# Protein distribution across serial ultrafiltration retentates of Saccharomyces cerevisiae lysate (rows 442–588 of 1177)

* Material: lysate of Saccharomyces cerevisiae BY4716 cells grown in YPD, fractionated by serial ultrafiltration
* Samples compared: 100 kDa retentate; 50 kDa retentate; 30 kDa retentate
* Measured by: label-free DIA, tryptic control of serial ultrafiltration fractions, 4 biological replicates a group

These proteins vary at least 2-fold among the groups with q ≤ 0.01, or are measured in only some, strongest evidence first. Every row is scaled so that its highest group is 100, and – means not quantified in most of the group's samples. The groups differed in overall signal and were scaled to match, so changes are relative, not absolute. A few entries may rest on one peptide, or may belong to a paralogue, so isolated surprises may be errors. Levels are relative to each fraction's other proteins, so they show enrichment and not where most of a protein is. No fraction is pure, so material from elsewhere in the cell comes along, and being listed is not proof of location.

| gene | protein id | description | 100 kDa retentate | 50 kDa retentate | 30 kDa retentate |
| --- | --- | --- | --- | --- | --- |
| COY1 | P34237 | Protein CASP | 100 | 45 | 29 |
| TPM1 | P17536 | Tropomyosin-1 | 74 | 100 | 31 |
| SCW10 | Q04951 | Probable family 17 glucosidase SCW10 | 28 | 100 | 56 |
| GTT1 | P40582 | Glutathione S-transferase 1 | 100 | – | 22 |
| BCH1 | Q05029 | Protein BCH1 | 100 | 56 | 20 |
| ACF4 | P47129 | Assembly-complementing factor 4 | 25 | 58 | 100 |
| TY1A-JR1/TY1A-LR3/TY1A-ML2/… | P0CX74 | Transposon Ty1-JR1 Gag polyprotein | 100 | 16 | 28 |
| REI1 | P38344 | Cytoplasmic 60S subunit biogenesis factor REI1 | 100 | 23 | 48 |
| GLN1 | P32288 | Glutamine synthetase | 100 | 23 | 45 |
| ARP2 | P32381 | Actin-related protein 2 | 100 | 30 | 15 |
| SCP1 | Q08873 | Transgelin | 22 | 43 | 100 |
| NAS6 | P50086 | Probable 26S proteasome regulatory subunit p28 | 7 | 100 | 25 |
| SHS1 | Q07657 | Seventh homolog of septin 1 | 33 | 58 | 100 |
| MYO2 | P19524 | Myosin-2 | 100 | 25 | 35 |
| BET1 | P22804 | Protein transport protein BET1 | 100 | 21 | 27 |
| STP3 | Q05937 | Zinc finger protein STP3 | 100 | – | 16 |
| SOK2 | P53438 | Protein SOK2 | 30 | 59 | 100 |
| AIP1 | P46680 | Actin-interacting protein 1 | 69 | 100 | 15 |
| BMS1 | Q08965 | Ribosome biogenesis protein BMS1 | 100 | 22 | 12 |
| RPB4 | P20433 | DNA-directed RNA polymerase II subunit RPB4 | 100 | 35 | 31 |
| PSP2 | P50109 | Protein PSP2 | 28 | 56 | 100 |
| NCL1 | P38205 | Multisite-specific tRNA:(cytosine-C(5))-methyltransferase | 100 | 83 | 20 |
| PTK2 | P47116 | Serine/threonine-protein kinase PTK2/STK2 | 25 | 59 | 100 |
| SBE22 | P38814 | Protein SBE22 | 28 | 44 | 100 |
| MAP2 | P38174 | Methionine aminopeptidase 2 | 100 | 43 | 30 |
| ISU1 | Q03020 | Iron sulfur cluster assembly protein 1, mitochondrial | 30 | 56 | 100 |
| ATG20 | Q07528 | Autophagy-related protein 20 | – | 16 | 100 |
| YCL012C | Q8J0M4 | UPF0357 protein YCL012C | 21 | – | 100 |
| GRX8 | Q05926 | Glutaredoxin-8 | 24 | 19 | 100 |
| SLG1 | P54867 | Protein SLG1 | 25 | 92 | 100 |
| PUF3 | Q07807 | mRNA-binding protein PUF3 | 100 | 25 | 54 |
| BSP1 | Q06604 | F-actin capping regulator BSP1 | 29 | 57 | 100 |
| MSH6 | Q03834 | DNA mismatch repair protein MSH6 | 27 | 90 | 100 |
| HCR1 | Q05775 | Eukaryotic translation initiation factor 3 subunit J | 32 | 41 | 100 |
| SYF2 | P53277 | Pre-mRNA-splicing factor SYF2 | 25 | 49 | 100 |
| CYS4 | P32582 | Cystathionine beta-synthase | 100 | 56 | 19 |
| TIF34 | P40217 | Eukaryotic translation initiation factor 3 subunit I | 100 | 34 | 27 |
| BUD27 | P43573 | Bud site selection protein 27 | 27 | 100 | 72 |
| YKT6 | P36015 | Synaptobrevin homolog YKT6 | 34 | 100 | 12 |
| SLK19 | Q08581 | Kinetochore protein SLK19 | 100 | 76 | 28 |
| CDC12 | P32468 | Cell division control protein 12 | 19 | 54 | 100 |
| GCV3 | P39726 | Glycine cleavage system H protein, mitochondrial | 31 | 57 | 100 |
| KCS1 | Q12494 | Inositol hexakisphosphate kinase 1 | 32 | 39 | 100 |
| DGK1 | Q12382 | CTP-dependent diacylglycerol kinase 1 | 100 | – | 18 |
| SKG1 | P36169 | Suppressor of lethality of KEX2 GAS1 double null mutant protein 1 | 29 | 46 | 100 |
| SHB17 | P36136 | Sedoheptulose 1,7-bisphosphatase | 65 | 100 | 10 |
| SEC27 | P41811 | Coatomer subunit beta' | 87 | 100 | 21 |
| EGO2 | Q3E830 | Protein EGO2 | 100 | 55 | 14 |
| FYV6 | P53913 | Protein FYV6 | 25 | 48 | 100 |
| SSA4 | P22202 | Heat shock protein SSA4 | 51 | 100 | 30 |
| YMR090W | Q04304 | UPF0659 protein YMR090W | 23 | 29 | 100 |
| RPC37 | P36121 | DNA-directed RNA polymerase III subunit RPC5 | 69 | 100 | 29 |
| TDA11 | P38854 | Topoisomerase I damage affected protein 11 | 29 | 43 | 100 |
| YTA12 | P40341 | Mitochondrial inner membrane m-AAA protease component YTA12 | 100 | – | 11 |
| RNA15 | P25299 | mRNA 3'-end-processing protein RNA15 | 32 | 63 | 100 |
| MCM6 | P53091 | DNA replication licensing factor MCM6 | 100 | 20 | 21 |
| IGO2 | Q9P305 | mRNA stability protein IGO2 | 29 | 61 | 100 |
| TUB2 | P02557 | Tubulin beta chain | 100 | 21 | – |
| CPR5 | P35176 | Peptidyl-prolyl cis-trans isomerase D | 29 | 74 | 100 |
| SSO1 | P32867 | Protein SSO1 | 100 | 29 | 49 |
| RAD52 | P06778 | DNA repair and recombination protein RAD52 | 23 | 56 | 100 |
| SEC16 | P48415 | COPII coat assembly protein SEC16 | 35 | 100 | 91 |
| CAR1 | P00812 | Arginase | 100 | 82 | 11 |
| ORC4 | P54791 | Origin recognition complex subunit 4 | 100 | – | 18 |
| KRE33 | P53914 | RNA cytidine acetyltransferase | 39 | 20 | 100 |
| GIS2 | P53849 | Zinc finger protein GIS2 | 27 | 58 | 100 |
| YPL150W | Q12152 | Putative serine/threonine-protein kinase YPL150W | 18 | 54 | 100 |
| RCN2 | Q12044 | Regulator of calcineurin 2 | 34 | 78 | 100 |
| AIM41 | Q12032 | Altered inheritance of mitochondria protein 41, mitochondrial | 31 | 26 | 100 |
| NOG1 | Q02892 | Nucleolar GTP-binding protein 1 | 100 | 22 | 28 |
| PPX1 | P38698 | Polyphosphatase | 11 | 100 | 63 |
| LHS1 | P36016 | Heat shock protein 70 homolog LHS1 | 100 | 55 | 20 |
| ATP11 | P32453 | Protein ATP11, mitochondrial | 100 | 36 | 31 |
| YSA1 | Q01976 | ADP-ribose pyrophosphatase | 27 | 100 | 37 |
| TAF4 | P50105 | Transcription initiation factor TFIID subunit 4 | 24 | 31 | 100 |
| TAF12 | Q03761 | SAGA complex/transcription factor TFIID complex subunit TAF12 | 32 | 65 | 100 |
| GLO4 | Q12320 | Hydroxyacylglutathione hydrolase, mitochondrial | – | 12 | 100 |
| DCS1 | Q06151 | m7GpppX diphosphatase | 100 | 94 | 21 |
| DAK1 | P54838 | Dihydroxyacetone kinase 1 | 100 | 39 | 18 |
| DNF2 | Q12675 | Phospholipid-transporting ATPase DNF2 | 100 | 26 | 34 |
| TMA7 | Q3E764 | Translation machinery-associated protein 7 | 23 | 47 | 100 |
| SRP40 | P32583 | Suppressor protein SRP40 | 25 | 56 | 100 |
| FLC1 | Q08967 | Flavin carrier protein 1 | 33 | 35 | 100 |
| RTS1 | P38903 | Serine/threonine-protein phosphatase 2A 56 kDa regulatory subunit delta isoform | 22 | 36 | 100 |
| RAS1 | P01119 | Ras-like protein 1 | 31 | 33 | 100 |
| HCH1 | P53834 | Hsp90 co-chaperone HCH1 | 34 | 50 | 100 |
| CHC1 | P22137 | Clathrin heavy chain | 79 | 100 | 9 |
| YTA7 | P40340 | ATPase histone chaperone YTA7 | 100 | 21 | 20 |
| CDC37 | P06101 | Hsp90 co-chaperone Cdc37 | 35 | 82 | 100 |
| RTT103 | Q05543 | Regulator of Ty1 transposition protein 103 | 100 | 23 | 31 |
| MTD1 | Q02046 | Methylenetetrahydrofolate dehydrogenase [NAD(+)] | 100 | 18 | 12 |
| TIF4632 | P39936 | Eukaryotic initiation factor 4F subunit p130 | 33 | 72 | 100 |
| PET10 | P36139 | Protein PET10 | 78 | 34 | 100 |
| YNL247W | P53852 | Cysteine--tRNA ligase | 26 | 55 | 100 |
| ERG20 | P08524 | Farnesyl pyrophosphate synthase | 45 | 100 | 10 |
| AKL1 | P38080 | Serine/threonine-protein kinase AKL1 | 29 | 54 | 100 |
| IST3 | P40565 | U2 snRNP component IST3 | 31 | 100 | 20 |
| MDH3 | P32419 | Malate dehydrogenase, peroxisomal | 100 | 41 | 26 |
| YER079W | P40052 | Uncharacterized protein YER079W | 24 | 58 | 100 |
| ASC1 | P38011 | Small ribosomal subunit protein RACK1 | 100 | 9 | 42 |
| MCR1 | P36060 | NADH-cytochrome b5 reductase 2 | 21 | 17 | 100 |
| BOI2 | P39969 | BEM1-interacting protein 2 | 31 | 35 | 100 |
| TOM5 | P80967 | Mitochondrial import receptor subunit TOM5 | 100 | 29 | 23 |
| ALA1 | P40825 | Alanine--tRNA ligase, mitochondrial | 100 | 58 | 30 |
| GRX5 | Q02784 | Monothiol glutaredoxin-5, mitochondrial | 27 | 41 | 100 |
| STE20 | Q03497 | Serine/threonine-protein kinase STE20 | 30 | 77 | 100 |
| MTR4 | P47047 | ATP-dependent RNA helicase DOB1 | 47 | 26 | 100 |
| FAS2 | P19097 | Fatty acid synthase subunit alpha | 100 | 32 | 32 |
| RTC3 | P38804 | Restriction of telomere capping protein 3 | 20 | 50 | 100 |
| TPM2 | P40414 | Tropomyosin-2 | 75 | 100 | 34 |
| SUP45 | P12385 | Eukaryotic peptide chain release factor subunit 1 | 100 | 27 | 35 |
| IES5 | P40060 | Ino eighty subunit 5 | 32 | 74 | 100 |
| BUD20 | Q08004 | Bud site selection protein 20 | 100 | – | 18 |
| CPR3 | P25719 | Peptidyl-prolyl cis-trans isomerase C, mitochondrial | 31 | 63 | 100 |
| GLR1 | P41921 | Glutathione reductase | 80 | 100 | 9 |
| MDH1 | P17505 | Malate dehydrogenase, mitochondrial | 65 | 100 | 31 |
| GOR1 | P53839 | Glyoxylate reductase 1 | 71 | 100 | 28 |
| NUP2 | P32499 | Nucleoporin NUP2 | 39 | 97 | 100 |
| EFM5 | P53200 | Protein-lysine N-methyltransferase EFM5 | 35 | 92 | 100 |
| DED1 | P06634 | ATP-dependent RNA helicase DED1 | 100 | 34 | 35 |
| SHM1 | P37292 | Serine hydroxymethyltransferase, mitochondrial | 100 | 31 | 34 |
| RIX7 | Q07844 | Ribosome biogenesis ATPase RIX7 | 100 | 57 | 20 |
| GLN3 | P18494 | Nitrogen regulatory protein GLN3 | 96 | 27 | 100 |
| SYP1 | P25623 | Suppressor of yeast profilin deletion | 34 | 53 | 100 |
| SCD6 | P45978 | Protein SCD6 | 30 | 40 | 100 |
| HXT1 | P32465 | Low-affinity glucose transporter HXT1 | 100 | – | 18 |
| GTS1 | P40956 | Protein GTS1 | 42 | 33 | 100 |
| PAN5 | P38787 | 2-dehydropantoate 2-reductase | 38 | 100 | 15 |
| CKS1 | P20486 | Cyclin-dependent kinases regulatory subunit | 31 | 57 | 100 |
| MRE11 | P32829 | Double-strand break repair protein MRE11 | – | 15 | 100 |
| KIN4 | Q01919 | Serine/threonine-protein kinase KIN4 | 19 | 42 | 100 |
| LAP2 | Q10740 | Leucine aminopeptidase 2 | 38 | 100 | 10 |
| AIM29 | P36154 | Altered inheritance rate of mitochondria protein 29 | 24 | 47 | 100 |
| CCT8 | P47079 | T-complex protein 1 subunit theta | 100 | 35 | 34 |
| ADD37 | Q03233 | Alpha1-proteinase inhibitor-degradation deficient protein 37 | 28 | 37 | 100 |
| GCN20 | P43535 | Protein GCN20 | 100 | 74 | 32 |
| YNL050C | P53952 | Uncharacterized protein YNL050C | 100 | – | 27 |
| ECM15 | P35195 | UPF0045 protein ECM15 | 48 | 100 | 29 |
| CST6 | P40535 | ATF/CREB activator 2 | 32 | 37 | 100 |
| NFU1 | P32860 | NifU-like protein, mitochondrial | 38 | 84 | 100 |
| EBP2 | P36049 | rRNA-processing protein EBP2 | 39 | 30 | 100 |
| YDR239C | Q03780 | Uncharacterized protein YDR239C | 100 | 32 | 39 |
| MRT4 | P33201 | Ribosome assembly factor MRT4 | 100 | – | 22 |
| RRS1 | Q08746 | Regulator of ribosome biosynthesis | 100 | 26 | 81 |
| SER1 | P33330 | Phosphoserine aminotransferase | 100 | 94 | 14 |
| RPC11 | Q04307 | DNA-directed RNA polymerase III subunit RPC10 | 26 | 52 | 100 |
| PEP4 | P07267 | Saccharopepsin | 100 | 68 | 25 |